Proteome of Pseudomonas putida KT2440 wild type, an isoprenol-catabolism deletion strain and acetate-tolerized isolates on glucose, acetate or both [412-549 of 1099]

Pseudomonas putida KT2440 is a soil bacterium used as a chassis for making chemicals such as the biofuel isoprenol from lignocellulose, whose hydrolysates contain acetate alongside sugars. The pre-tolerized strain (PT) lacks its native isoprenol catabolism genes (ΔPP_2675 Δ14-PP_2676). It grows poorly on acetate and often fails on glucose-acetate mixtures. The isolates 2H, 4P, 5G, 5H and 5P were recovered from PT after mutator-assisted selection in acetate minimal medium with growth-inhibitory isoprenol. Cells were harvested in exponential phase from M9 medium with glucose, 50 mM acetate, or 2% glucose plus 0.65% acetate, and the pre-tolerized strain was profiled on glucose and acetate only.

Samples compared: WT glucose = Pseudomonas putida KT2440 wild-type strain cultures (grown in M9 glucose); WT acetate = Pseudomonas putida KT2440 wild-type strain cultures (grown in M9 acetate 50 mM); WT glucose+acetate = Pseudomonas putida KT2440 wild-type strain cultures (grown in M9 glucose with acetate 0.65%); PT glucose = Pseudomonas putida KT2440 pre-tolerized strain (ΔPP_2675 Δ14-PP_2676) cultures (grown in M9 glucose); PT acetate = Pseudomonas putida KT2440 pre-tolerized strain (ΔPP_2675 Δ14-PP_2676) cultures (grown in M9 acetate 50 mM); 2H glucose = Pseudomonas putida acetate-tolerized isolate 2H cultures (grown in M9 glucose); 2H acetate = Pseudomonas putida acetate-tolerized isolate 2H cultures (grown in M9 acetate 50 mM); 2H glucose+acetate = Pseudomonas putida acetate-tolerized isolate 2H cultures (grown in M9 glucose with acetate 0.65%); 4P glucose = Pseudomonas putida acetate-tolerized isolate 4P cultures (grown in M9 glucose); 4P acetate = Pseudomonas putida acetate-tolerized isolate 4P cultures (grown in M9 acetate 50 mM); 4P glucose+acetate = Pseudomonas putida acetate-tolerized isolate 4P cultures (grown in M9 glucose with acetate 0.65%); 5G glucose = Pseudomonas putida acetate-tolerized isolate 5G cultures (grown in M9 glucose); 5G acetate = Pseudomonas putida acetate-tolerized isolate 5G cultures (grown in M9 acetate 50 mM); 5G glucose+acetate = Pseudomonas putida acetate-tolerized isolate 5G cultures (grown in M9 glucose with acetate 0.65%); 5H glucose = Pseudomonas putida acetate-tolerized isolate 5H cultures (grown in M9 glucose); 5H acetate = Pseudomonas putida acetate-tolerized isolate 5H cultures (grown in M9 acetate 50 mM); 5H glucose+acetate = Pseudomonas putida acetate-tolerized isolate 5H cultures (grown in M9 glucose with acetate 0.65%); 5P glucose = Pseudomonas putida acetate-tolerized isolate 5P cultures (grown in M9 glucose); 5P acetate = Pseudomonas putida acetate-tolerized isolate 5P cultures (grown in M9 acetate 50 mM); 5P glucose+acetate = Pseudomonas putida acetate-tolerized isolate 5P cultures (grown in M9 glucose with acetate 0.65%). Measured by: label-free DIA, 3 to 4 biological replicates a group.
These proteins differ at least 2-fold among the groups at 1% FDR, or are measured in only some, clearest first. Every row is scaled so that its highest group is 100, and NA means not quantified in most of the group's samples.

Gene,Accession,Protein,WT glucose,WT acetate,WT glucose+acetate,PT glucose,PT acetate,2H glucose,2H acetate,2H glucose+acetate,4P glucose,4P acetate,4P glucose+acetate,5G glucose,5G acetate,5G glucose+acetate,5H glucose,5H acetate,5H glucose+acetate,5P glucose,5P acetate,5P glucose+acetate
purN,Q88MB0,Phosphoribosylglycinamide formyltransferase,47,NA,20,49,NA,43,13,20,49,12,27,76,30,25,100,18,19,79,NA,35
bglX,Q88N13,Periplasmic beta-glucosidase,100,73,67,78,42,92,71,20,80,63,42,98,80,27,96,75,20,66,90,28
envZ,Q88R86,Histidine kinase,33,100,55,36,84,35,82,52,43,87,44,21,42,38,23,52,35,42,67,40
mqo1,Q88PU7,Probable malate:quinone oxidoreductase 1,53,59,72,47,68,59,85,92,66,88,94,45,88,96,45,88,94,54,82,100
dctA,Q88NL9,C4-dicarboxylate transport protein,28,76,24,14,8,100,24,11,61,23,7,49,NA,NA,63,6,NA,62,17,10
sdhD,Q88FA6,"Succinate dehydrogenase, hydrophobic membrane anchor protein",46,71,78,33,52,44,91,87,52,89,81,43,88,86,30,100,85,43,80,73
rplI,Q88DF1,Large ribosomal subunit protein bL9,86,58,85,66,51,93,66,55,84,66,47,100,75,47,89,69,45,83,81,48
PP_4051,Q88FN8,Malto-oligosyltrehalose trehalohydrolase,7,73,50,55,100,13,34,56,59,33,52,10,31,29,22,34,49,6,49,59
ppiC-2,Q88IC0,Peptidyl-prolyl cis-trans isomerase C,85,36,44,100,50,89,28,68,69,32,72,97,39,59,89,39,54,85,26,66
PP_4981,Q88D47,UPF0312 protein PP_4981,42,100,17,46,48,55,31,26,38,38,31,72,49,49,71,41,48,54,31,34
ntrC,Q88CY1,Two-component response regulator NtrC,45,29,100,56,30,36,16,91,90,12,28,86,9,13,74,12,15,39,17,15
fleN,Q88EW0,Site-determining protein,67,57,48,83,84,53,82,82,70,76,83,NA,16,20,NA,NA,9,67,70,100
bioB,Q88QX2,Biotin synthase,91,45,65,100,33,88,67,45,92,70,53,95,50,29,91,55,31,86,64,48
mqo3,Q88IS4,Probable malate:quinone oxidoreductase 3,29,100,7,49,99,42,74,48,52,65,41,12,50,23,44,70,46,44,70,61
cheY,Q88EW2,Chemotaxis protein CheY,100,26,75,80,20,78,29,75,70,31,54,35,NA,NA,29,NA,NA,76,22,68
PP_1795,Q88LY1,Uncharacterized protein,76,33,57,75,43,89,63,40,100,62,44,64,53,42,72,58,36,94,57,40
phaC,Q88D23,Poly(3-hydroxyalkanoate) polymerase 2,7,72,20,52,100,35,51,33,27,42,53,45,46,42,36,46,62,21,42,35
PP_3497,Q88H64,"Peptidase, U32 family",79,NA,50,27,7,49,32,30,100,23,63,40,36,17,77,26,23,61,12,40
rplC,Q88QN5,Large ribosomal subunit protein uL3,81,49,79,58,44,82,59,54,100,56,46,84,60,42,83,65,38,88,57,47
PP_1111,Q88NU3,"Synthetase, putative",93,21,76,91,40,91,28,46,100,30,57,64,23,50,46,25,38,92,26,66
PP_3135,Q88I66,"Glycosyl transferase, putative",6,88,NA,26,100,6,44,56,NA,63,60,NA,48,65,12,44,15,13,45,91
PP_0888,Q88PG2,Response regulator,59,40,56,59,32,48,46,88,53,47,81,63,63,100,62,55,99,65,35,93
PP_1486,Q88MT2,"Polyamine ABC transporter, periplasmic polyamine-binding protein",34,100,8,51,68,8,18,19,14,49,14,66,66,45,54,71,56,21,12,6
nusB,Q88QH5,Transcription antitermination protein NusB,100,15,62,77,47,78,36,66,56,40,65,97,73,71,94,48,68,85,35,76
rplB,Q88QN2,Large ribosomal subunit protein uL2,69,43,70,51,40,80,56,49,100,60,41,69,57,33,68,69,34,70,57,39
petA,Q88N95,Ubiquinol-cytochrome c reductase iron-sulfur subunit,64,71,77,47,72,46,69,87,48,64,80,42,64,100,37,60,86,43,61,91
PP_1663,Q88MB1,Dehydrogenase,86,24,26,75,25,65,40,14,60,43,32,100,79,52,95,80,46,85,11,71
PP_2084,Q88L51,Putative 4-hydroxy-4-methyl-2-oxoglutarate aldolase,39,96,28,59,100,19,61,58,14,42,64,43,64,87,46,54,81,35,67,82
gcvT-1,Q88P67,Aminomethyltransferase,88,32,77,93,36,87,57,89,100,63,76,91,70,52,81,67,55,97,51,77
aroK,Q88CV1,Shikimate kinase,77,NA,44,68,43,100,33,57,97,15,55,83,22,43,98,64,48,76,48,48
PP_3019,Q88II0,Carbon-nitrogen hydrolase family protein,42,9,36,88,75,27,22,68,49,36,64,69,37,97,64,46,100,45,NA,75
PP_0053,Q88RS6,Sulfide:quinone oxidoreductase,10,22,NA,22,34,19,19,NA,35,16,10,37,90,21,38,100,18,13,24,NA
metK,Q88D60,S-adenosylmethionine synthase,64,55,64,100,61,55,47,65,67,55,64,48,46,46,45,40,46,63,52,66
betA,Q88CW6,Oxygen-dependent choline dehydrogenase,28,41,66,38,74,31,37,83,58,40,69,28,59,95,29,70,100,33,53,76
cheB1,Q88EW5,Protein-glutamate methylesterase/protein-glutamine glutaminase of group 1 operon,100,76,51,77,59,62,82,80,88,58,60,NA,9,12,NA,16,20,79,74,87
aapJ,Q88NB5,"General amino acid ABC transporter, periplasmic binding protein",53,80,18,90,89,52,66,29,53,66,28,91,100,69,95,90,82,64,68,33
sucD,Q88FB3,Succinyl-CoA ligase,100,83,50,64,47,77,48,41,74,46,42,72,45,48,82,45,49,68,51,42
potG,Q88CK1,Polyamine-transporting ATPase,28,100,30,36,83,23,46,35,16,61,33,26,36,31,35,29,30,27,60,38
PP_4562,Q88EA4,Uncharacterized protein,90,45,21,81,33,89,25,37,100,31,40,56,6,65,84,27,32,76,34,72
selA,Q88QJ8,L-seryl-tRNA(Sec) selenium transferase,60,84,80,71,83,36,70,100,64,56,87,18,33,79,25,30,79,44,72,97
prs,Q88PX6,Ribose-phosphate pyrophosphokinase,94,68,100,52,35,84,74,63,83,75,65,92,84,62,95,86,70,77,76,64
gmhB,Q88RS0,"D-glycero-beta-D-manno-heptose-1,7-bisphosphate 7-phosphatase",87,NA,8,65,NA,79,NA,10,100,NA,49,96,5,89,79,NA,6,97,NA,7
phoQ,Q88NM0,Histidine kinase,90,88,65,93,72,81,75,45,100,65,42,12,62,28,66,65,37,94,77,63
tpx,Q88GY0,Probable thiol peroxidase,70,33,50,100,72,69,40,64,70,49,61,57,55,66,56,52,66,63,36,56
gdhA,Q88Q23,Glutamate dehydrogenase,45,60,61,60,40,59,86,68,57,80,64,62,89,66,66,100,64,63,76,66
PP_2206,Q88KT3,"Peptidase, U32 family",34,9,100,18,7,24,42,49,39,36,46,4,27,94,3,23,95,35,41,43
clpB,Q88Q71,Chaperone protein ClpB,61,91,100,55,62,46,70,89,49,68,84,49,60,83,50,62,82,50,79,83
PP_0712,Q88PY6,ADP/GDP-polyphosphate phosphotransferase,NA,100,8,22,75,27,63,23,NA,75,37,13,53,26,13,67,41,34,75,51
nuoM,Q88FG6,"NADH dehydrogenase I, M subunit",25,63,39,14,26,26,76,64,NA,99,91,19,67,56,31,100,74,26,40,83
nuoE,Q88FH4,"NADH dehydrogenase I, E subunit",20,47,58,15,34,22,22,80,11,27,77,30,36,100,23,57,88,25,27,68
PP_4535,Q88ED0,DUF3732 domain-containing protein,81,NA,61,90,13,88,52,87,100,55,71,69,NA,3,55,NA,NA,91,31,70
PP_0103,Q88RM6,Cytochrome c oxidase subunit 2,19,100,7,33,79,31,18,23,49,28,27,68,76,73,71,77,61,21,55,15
pyrE,Q88C92,Orotate phosphoribosyltransferase,89,25,62,73,47,100,53,63,94,51,54,91,57,48,79,52,60,73,53,42
PP_0368,Q88QW6,"Acyl-CoA dehydrogenase, putative",54,100,68,59,86,57,71,83,62,69,81,43,49,66,40,52,60,58,65,83
PP_5120,Q88CR0,Aldehyde dehydrogenase,12,87,14,36,100,27,43,29,27,36,38,42,45,50,33,65,50,31,49,33
zwf-3,Q88C32,Glucose-6-phosphate 1-dehydrogenase,30,100,38,38,78,38,75,29,22,87,44,28,70,36,28,56,46,21,74,66
PP_4923,Q88DA4,Outer membrane efflux protein,20,100,7,45,34,38,43,31,19,50,67,20,41,45,18,23,53,31,67,67
PP_1788,Q88LY8,Uncharacterized protein,33,8,12,35,10,79,33,7,100,64,9,14,45,NA,43,22,4,46,49,NA
rplS,Q88MV3,Large ribosomal subunit protein bL19,91,62,91,71,48,94,74,65,94,75,59,100,83,55,94,83,53,97,87,62
PP_2320,Q88KH0,"L,D-TPase catalytic domain-containing protein",82,30,51,83,50,87,65,71,83,66,62,83,100,86,81,90,81,80,59,72
PP_1157,Q877U6,"Acetolactate synthase, catabolic, putative",78,41,65,54,32,91,52,46,100,50,40,95,63,48,92,62,46,85,49,41
PP_5252,Q88CC9,Amidohydrolase 3 domain-containing protein,10,86,38,50,78,NA,46,54,NA,59,70,57,89,100,54,71,91,13,36,85
fdhE,Q88QJ9,Protein FdhE homolog,57,72,88,49,58,18,49,100,27,75,83,13,35,89,15,20,91,15,68,63
oprI,Q88KG8,Outer membrane lipoprotein OprI,22,40,30,25,58,31,100,54,28,87,55,23,54,43,25,63,43,34,51,52
PP_4259,Q88F40,Iron-sulfur cluster-binding protein,57,57,85,54,48,46,70,100,66,78,96,49,71,100,31,80,97,58,56,96
PP_5267,Q88CB4,Cytochrome c5,30,100,35,19,65,13,18,43,16,43,48,27,24,54,21,15,57,13,42,44
thrB,Q88RK8,Homoserine kinase,82,17,81,73,17,96,38,64,100,45,79,86,64,86,82,31,83,85,39,51
xanA,Q88LZ9,Phosphomannomutase,87,23,81,79,33,86,78,71,71,61,60,100,80,65,83,59,68,87,53,74
fmt,Q88RR2,Methionyl-tRNA formyltransferase,70,17,100,65,19,60,50,82,82,47,82,70,68,82,88,49,79,76,46,79
PP_0805,Q88PP3,Outer membrane efflux protein,12,80,13,52,100,14,43,27,39,38,53,28,30,44,25,26,48,26,70,67
PP_5126,Q88CQ4,HDOD domain-containing protein,48,NA,61,66,4,58,39,100,43,37,95,83,42,67,83,56,65,60,13,61
PP_3591,Q88GX6,"Malate dehydrogenase, putative",57,100,NA,51,90,12,60,NA,67,61,7,11,17,5,11,24,6,38,70,NA
PP_1775,Q88M01,Metallo-beta-lactamase family protein,29,37,36,78,100,30,48,66,38,55,76,40,57,91,34,66,87,34,55,89
PP_4521,Q88EE4,"Aerotaxis receptor, putative",13,51,15,53,100,8,30,39,7,12,27,NA,NA,22,NA,12,22,13,58,53
PP_3839,Q88G86,"Alcohol dehydrogenase, zinc-containing",55,80,68,41,46,35,57,83,36,47,99,37,67,94,46,65,100,33,61,94
rplP,Q88QM8,Large ribosomal subunit protein uL16,88,54,85,66,46,95,79,60,100,76,50,94,79,44,93,87,47,95,68,51
PP_0868,Q88PI2,"Glycine betaine/carnitine/choline ABC transporter, ATP-binding protein, putative",56,NA,100,39,15,45,7,32,35,18,72,30,NA,24,38,NA,30,48,6,30
PP_4214,Q88F84,"Aminotransferase, class V",13,64,7,4,10,14,100,68,10,96,59,12,14,27,17,71,23,11,58,NA
eco,Q88IC7,Ecotin,90,36,36,100,48,90,24,57,79,41,66,100,90,94,87,79,90,89,28,72
PP_2080,Q88L55,NAD-specific glutamate dehydrogenase,39,100,35,44,77,46,60,40,54,58,37,37,41,37,37,50,41,46,51,39
PP_5196,Q88CI5,"Iron ABC transporter, periplasmic iron-binding protein, putative",63,82,34,14,78,70,74,67,47,76,47,86,100,81,76,78,87,46,58,44
mtnA,Q88M09,Methylthioribose-1-phosphate isomerase,49,38,72,42,38,NA,52,78,NA,50,68,NA,75,96,NA,75,100,NA,58,72
PP_2182,Q88KV7,ProQ/FinO domain-containing protein,100,30,78,73,30,91,43,64,72,56,69,73,53,56,69,65,59,71,58,62
ilvN,Q88DY9,"Acetolactate synthase, small subunit",60,88,97,45,45,60,100,79,57,97,81,61,94,77,63,89,85,58,86,88
hflK,Q88DD5,HflK protein,51,100,71,59,98,53,65,69,44,65,71,55,53,75,46,52,70,40,71,71
tsaD,Q88QU6,tRNA N6-adenosine threonylcarbamoyltransferase,64,13,69,51,11,81,79,57,70,68,79,84,93,74,100,88,56,75,29,66
nuoC,Q88FH5,NADH-quinone oxidoreductase subunit C/D,57,68,89,43,65,56,68,95,68,70,88,48,80,100,53,90,99,60,64,94
rpsJ,Q88QN6,Small ribosomal subunit protein uS10,95,53,85,69,48,96,66,62,94,64,56,100,76,56,95,71,52,90,79,57
PP_4780,Q88DP4,"Acyl-CoA dehydrogenase, putative",5,100,21,26,91,NA,23,37,NA,14,46,6,52,53,19,26,71,7,52,64
PP_5175,Q88CK5,HlyD family secretion protein,8,73,17,41,100,19,55,50,34,25,31,27,28,51,14,27,37,27,44,41
trkA,Q88RR4,Potassium uptake protein TrkA,17,81,55,7,58,58,79,80,NA,100,78,60,75,62,25,91,79,33,76,70
def1,Q88RR1,Peptide deformylase 1,87,9,92,58,17,97,48,87,57,51,93,100,73,98,100,60,90,60,31,86
PP_0566,Q88QC8,Translation initiation factor SUI1,89,17,47,60,17,97,27,59,100,39,64,99,32,59,91,35,29,95,NA,50
fklB-1,Q88Q14,Peptidyl-prolyl cis-trans isomerase,99,84,40,74,29,100,67,39,97,71,43,97,58,42,87,38,35,49,55,22
PP_4949,Q88D78,TldD/PmbA family protein,34,100,38,36,85,11,72,49,44,53,80,27,16,59,18,25,68,16,62,41
PP_2354,Q88KD6,Sensory box histidine kinase/response regulator,19,100,32,30,86,9,51,18,13,30,37,14,41,15,10,51,26,9,71,49
acoB,Q88QE0,"Acetoin dehydrogenase, beta subunit",NA,NA,NA,33,19,61,27,28,50,37,36,88,93,86,93,100,79,36,44,20
PP_0222,Q88RB1,"Monooxygenase, DszA family",NA,NA,100,NA,NA,NA,NA,87,NA,32,76,NA,NA,NA,NA,7,NA,NA,NA,65
rsmG,P0A124,Ribosomal RNA small subunit methyltransferase G,31,8,22,34,18,67,11,18,71,23,88,100,68,78,95,20,85,44,20,63
gcvH2,Q88CI8,Glycine cleavage system H protein 2,76,36,NA,65,33,100,7,29,68,14,49,64,22,64,62,7,18,28,NA,12
lolA,Q88FS9,Outer-membrane lipoprotein carrier protein,74,33,44,65,42,95,28,28,100,27,33,89,56,40,81,53,22,81,41,31
hupN,Q88P78,"DNA-binding protein HU, form N",100,44,82,82,50,90,40,70,84,45,65,87,62,77,80,58,73,74,49,66
cspD,Q88FS3,Cold-shock protein CspD,46,100,65,88,96,34,51,59,29,47,68,35,42,76,27,33,70,29,59,37
PP_0285,Q88R49,Probable Fe(2+)-trafficking protein,62,NA,11,53,NA,87,NA,55,48,4,91,100,70,66,68,NA,32,36,NA,51
PP_0657,Q88Q41,"Amino acid ABC transporter, periplasmic amino acid-binding protein, putative",86,17,21,81,5,94,46,9,100,49,45,83,19,47,95,23,53,88,8,58
folA,Q88CP8,Dihydrofolate reductase,73,NA,15,59,NA,91,NA,NA,79,NA,36,100,NA,34,93,NA,17,91,NA,41
cmoA,Q88MX7,Carboxy-S-adenosyl-L-methionine synthase,56,6,95,39,33,79,50,45,48,100,57,86,78,59,92,91,46,39,66,45
cyoA,Q88PN7,"Cytochrome o ubiquinol oxidase, subunit II",42,70,84,42,52,53,77,92,52,77,80,47,84,100,47,85,94,53,73,76
PP_4396,Q88EQ7,Flagellar biosynthesis protein FlgN,100,41,22,62,40,54,44,52,51,37,70,15,NA,11,14,NA,10,34,32,62
PP_1246,Q88NG3,Conserved domain protein,94,39,84,91,59,88,66,74,100,66,58,77,58,45,72,57,48,94,61,55
PP_1987,Q88LE6,"Methlytransferase, UbiE/COQ5 family",55,100,28,45,61,72,79,36,66,76,38,75,58,36,71,40,25,46,82,39
PP_3775,Q88GE9,"Sarcosine oxidase, putative",66,58,50,99,73,43,72,75,52,80,100,37,50,58,42,61,60,58,60,99
PP_3237,Q88HW6,Universal stress protein family,NA,NA,19,11,NA,NA,NA,100,NA,NA,67,NA,NA,65,NA,NA,57,NA,11,95
PP_2336,Q88KF4,"Aconitate hydratase, putative",39,77,36,42,79,60,86,53,69,67,51,75,99,64,58,100,68,53,61,53
PP_2550,Q88JU7,Probable transcriptional regulatory protein PP_2550,85,14,58,76,30,93,19,75,89,52,60,100,65,73,98,65,62,87,40,62
PP_0227,Q88RA6,"Cysteine ABC transporter, periplasmic cysteine-binding protein, putative",100,79,40,85,78,85,36,32,88,36,36,82,51,41,82,54,49,85,41,44
PP_1068,Q88NY5,"Amino acid ABC transporter, ATP-binding protein",54,100,49,59,73,59,90,43,68,81,33,39,34,24,41,64,24,47,78,46
rplY,Q88PX7,Large ribosomal subunit protein bL25,95,62,96,69,57,92,71,57,82,71,51,100,74,52,85,72,49,88,82,57
obg,Q88Q08,GTPase Obg,88,52,94,58,41,85,72,55,73,74,56,95,73,42,100,72,56,77,73,58
rsmA,Q88QT6,Ribosomal RNA small subunit methyltransferase A,100,21,71,65,34,88,47,63,98,43,78,78,60,54,88,47,63,78,29,69
copB,Q88C04,Copper resistance protein B,28,51,26,66,100,56,64,32,58,45,29,97,34,26,84,32,33,57,57,23
rbfA,Q88DV8,Ribosome-binding factor A,92,22,73,61,31,93,43,50,100,45,54,83,34,24,98,35,38,73,21,49
PP_0658,Q88Q40,Homocysteine S-methyltransferase family protein,100,26,53,66,15,86,33,52,51,38,58,68,60,33,72,27,24,52,16,49
PP_1816,Q88LW1,"Alcohol dehydrogenase, zinc-containing",30,49,44,63,89,32,59,82,29,66,96,43,64,98,44,75,100,33,55,89
PP_3128,Q88I73,"Exopolysaccharide biosynthesis/transport protein, putative",31,80,39,53,100,43,49,61,41,53,62,53,56,67,56,53,63,37,48,57
rpsQ,Q88QM6,Small ribosomal subunit protein uS17,94,68,80,62,48,90,76,56,81,72,53,100,86,46,90,82,48,86,89,56
leuB,Q88LE5,3-isopropylmalate dehydrogenase,71,58,50,49,47,85,62,46,64,63,46,100,56,47,87,52,48,81,66,44
rpsK,P59374,Small ribosomal subunit protein uS11,75,56,68,63,43,99,61,54,100,60,45,90,60,45,80,65,42,92,66,51
rimO,Q88NL0,Ribosomal protein uS12 methylthiotransferase RimO,82,21,75,55,47,66,49,38,89,57,35,100,55,53,96,65,45,73,51,35
rpmE,Q88CU3,Large ribosomal subunit protein bL31,85,20,100,63,22,63,30,34,93,40,35,93,51,33,85,58,25,93,48,25
rpsS,Q88QN1,Small ribosomal subunit protein uS19,87,66,76,63,47,96,82,57,100,83,64,88,90,49,91,87,53,84,87,63
PP_2258,Q88KN2,Sensory box protein,66,23,96,NA,NA,100,50,71,68,15,62,19,44,93,59,55,92,NA,NA,4
PP_4575,Q88E91,Urea amidolyase-related protein,45,38,34,100,53,36,34,59,64,38,46,37,33,32,36,36,31,51,32,47
PP_5206,Q88CH5,Membrane fusion protein,56,72,99,55,62,52,70,100,49,69,95,48,61,91,44,61,92,49,68,100
clpA,Q88FS5,"ATP-dependent Clp protease, ATP-binding subunit ClpA",50,100,67,53,72,45,65,58,47,65,61,36,45,56,45,50,57,45,65,66
PP_4669,Q88DZ9,OmpA family protein,64,91,88,87,91,32,97,91,43,94,95,31,28,75,18,20,81,47,97,100
rlmH,Q88DL7,Ribosomal RNA large subunit methyltransferase H,86,NA,12,83,14,100,36,68,43,22,72,93,72,82,94,63,58,92,17,58
cheR2,Q88ER1,Chemotaxis protein methyltransferase Cher2,94,24,74,81,43,90,35,90,100,29,77,27,16,52,22,NA,31,92,NA,82